# Cationic metabolites in mouse 3T3-L1 cells before and after adipogenic differentiation with Idh3b knockdown and α-ketoglutarate supplementation

Mouse 3T3-L1 preadipocytes received a control siRNA, an siRNA against Idh3b, or the Idh3b siRNA plus cell-permeable dimethyl-α-ketoglutarate. They were harvested before differentiation and after seven days of differentiation in the MDI cocktail (IBMX, dexamethasone and insulin). IDH3B is part of the mitochondrial NAD-dependent isocitrate dehydrogenase that produces α-ketoglutarate. α-Ketoglutarate is needed by histone demethylases such as JMJD1A, which the study proposes drives glucose-dependent adipogenesis.

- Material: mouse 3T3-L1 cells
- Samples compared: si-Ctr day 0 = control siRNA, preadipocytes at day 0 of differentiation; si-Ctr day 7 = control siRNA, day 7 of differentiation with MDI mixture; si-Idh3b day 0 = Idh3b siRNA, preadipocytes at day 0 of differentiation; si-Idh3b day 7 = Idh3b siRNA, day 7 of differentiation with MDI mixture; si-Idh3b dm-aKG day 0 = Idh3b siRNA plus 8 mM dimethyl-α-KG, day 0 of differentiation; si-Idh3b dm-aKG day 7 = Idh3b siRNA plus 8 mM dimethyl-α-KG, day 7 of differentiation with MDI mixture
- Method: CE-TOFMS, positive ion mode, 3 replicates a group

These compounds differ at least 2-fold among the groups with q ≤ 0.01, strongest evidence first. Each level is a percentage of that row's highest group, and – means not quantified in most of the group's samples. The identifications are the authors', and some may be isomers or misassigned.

Proline: si-Ctr day 0 = 92, si-Ctr day 7 = 15, si-Idh3b day 0 = 100, si-Idh3b day 7 = 12, si-Idh3b dm-aKG day 0 = 56, si-Idh3b dm-aKG day 7 = 18; Leucine: si-Ctr day 0 = 87, si-Ctr day 7 = 32, si-Idh3b day 0 = 100, si-Idh3b day 7 = 23, si-Idh3b dm-aKG day 0 = 68, si-Idh3b dm-aKG day 7 = 23; Isoleucine: si-Ctr day 0 = 88, si-Ctr day 7 = 34, si-Idh3b day 0 = 100, si-Idh3b day 7 = 28, si-Idh3b dm-aKG day 0 = 65, si-Idh3b dm-aKG day 7 = 24; Alanine: si-Ctr day 0 = 72, si-Ctr day 7 = 78, si-Idh3b day 0 = 100, si-Idh3b day 7 = 26, si-Idh3b dm-aKG day 0 = 89, si-Idh3b dm-aKG day 7 = 37; Hypotaurine: si-Ctr day 0 = 76, si-Ctr day 7 = 35, si-Idh3b day 0 = 100, si-Idh3b day 7 = 26, si-Idh3b dm-aKG day 0 = 83, si-Idh3b dm-aKG day 7 = 43; Valine: si-Ctr day 0 = 89, si-Ctr day 7 = 49, si-Idh3b day 0 = 100, si-Idh3b day 7 = 30, si-Idh3b dm-aKG day 0 = 70, si-Idh3b dm-aKG day 7 = 35; Putrescine: si-Ctr day 0 = 100, si-Ctr day 7 = 72, si-Idh3b day 0 = 77, si-Idh3b day 7 = 17, si-Idh3b dm-aKG day 0 = 69, si-Idh3b dm-aKG day 7 = 17; GABA: si-Ctr day 0 = 87, si-Ctr day 7 = 38, si-Idh3b day 0 = 100, si-Idh3b day 7 = 31, si-Idh3b dm-aKG day 0 = 81, si-Idh3b dm-aKG day 7 = 38; Glutamic acid: si-Ctr day 0 = 82, si-Ctr day 7 = 33, si-Idh3b day 0 = 100, si-Idh3b day 7 = 42, si-Idh3b dm-aKG day 0 = 71, si-Idh3b dm-aKG day 7 = 53; Glycine: si-Ctr day 0 = 79, si-Ctr day 7 = 64, si-Idh3b day 0 = 100, si-Idh3b day 7 = 30, si-Idh3b dm-aKG day 0 = 85, si-Idh3b dm-aKG day 7 = 52; Carnosine: si-Ctr day 0 = 60, si-Ctr day 7 = 31, si-Idh3b day 0 = 100, si-Idh3b day 7 = 29, si-Idh3b dm-aKG day 0 = 93, si-Idh3b dm-aKG day 7 = 24; Choline: si-Ctr day 0 = 76, si-Ctr day 7 = 41, si-Idh3b day 0 = 95, si-Idh3b day 7 = 27, si-Idh3b dm-aKG day 0 = 100, si-Idh3b dm-aKG day 7 = 51; Phosphorylcholine: si-Ctr day 0 = 61, si-Ctr day 7 = 37, si-Idh3b day 0 = 100, si-Idh3b day 7 = 52, si-Idh3b dm-aKG day 0 = 75, si-Idh3b dm-aKG day 7 = 36.
Glutamine: si-Ctr day 0 = 37, si-Ctr day 7 = 72, si-Idh3b day 0 = 45, si-Idh3b day 7 = 69, si-Idh3b dm-aKG day 0 = 42, si-Idh3b dm-aKG day 7 = 100; Phenylalanine: si-Ctr day 0 = 84, si-Ctr day 7 = 100, si-Idh3b day 0 = 96, si-Idh3b day 7 = 39, si-Idh3b dm-aKG day 0 = 72, si-Idh3b dm-aKG day 7 = 60; Thymidine: si-Ctr day 0 = 71, si-Ctr day 7 = 34, si-Idh3b day 0 = 100, si-Idh3b day 7 = 50, si-Idh3b dm-aKG day 0 = 100, si-Idh3b dm-aKG day 7 = 45; beta-Alanine: si-Ctr day 0 = 59, si-Ctr day 7 = 100, si-Idh3b day 0 = 71, si-Idh3b day 7 = 39, si-Idh3b dm-aKG day 0 = 76, si-Idh3b dm-aKG day 7 = 59; Tyrosine: si-Ctr day 0 = 81, si-Ctr day 7 = 100, si-Idh3b day 0 = 93, si-Idh3b day 7 = 41, si-Idh3b dm-aKG day 0 = 74, si-Idh3b dm-aKG day 7 = 63; Histidine: si-Ctr day 0 = 83, si-Ctr day 7 = 100, si-Idh3b day 0 = 98, si-Idh3b day 7 = 42, si-Idh3b dm-aKG day 0 = 78, si-Idh3b dm-aKG day 7 = 61; Glycerophosphocholine: si-Ctr day 0 = 42, si-Ctr day 7 = 100, si-Idh3b day 0 = 55, si-Idh3b day 7 = 85, si-Idh3b dm-aKG day 0 = 50, si-Idh3b dm-aKG day 7 = 85; Tryptophan: si-Ctr day 0 = 87, si-Ctr day 7 = 100, si-Idh3b day 0 = 97, si-Idh3b day 7 = 41, si-Idh3b dm-aKG day 0 = 87, si-Idh3b dm-aKG day 7 = 62; Serine: si-Ctr day 0 = 51, si-Ctr day 7 = 46, si-Idh3b day 0 = 64, si-Idh3b day 7 = 77, si-Idh3b dm-aKG day 0 = 65, si-Idh3b dm-aKG day 7 = 100; 1-Methylnicotinamide: si-Ctr day 0 = 48, si-Ctr day 7 = 88, si-Idh3b day 0 = 65, si-Idh3b day 7 = 76, si-Idh3b dm-aKG day 0 = 59, si-Idh3b dm-aKG day 7 = 100; Sarcosine: si-Ctr day 0 = 90, si-Ctr day 7 = 44, si-Idh3b day 0 = 88, si-Idh3b day 7 = 69, si-Idh3b dm-aKG day 0 = 100, si-Idh3b dm-aKG day 7 = 67.

Proline, leucine, valine, GABA and hypotaurine are highest in undifferentiated cells and lowest in differentiated Idh3b-knockdown cells. The aromatic amino acids and histidine instead peak in differentiated control cells. Glutamine and serine are highest in differentiated cells given dimethyl-α-ketoglutarate.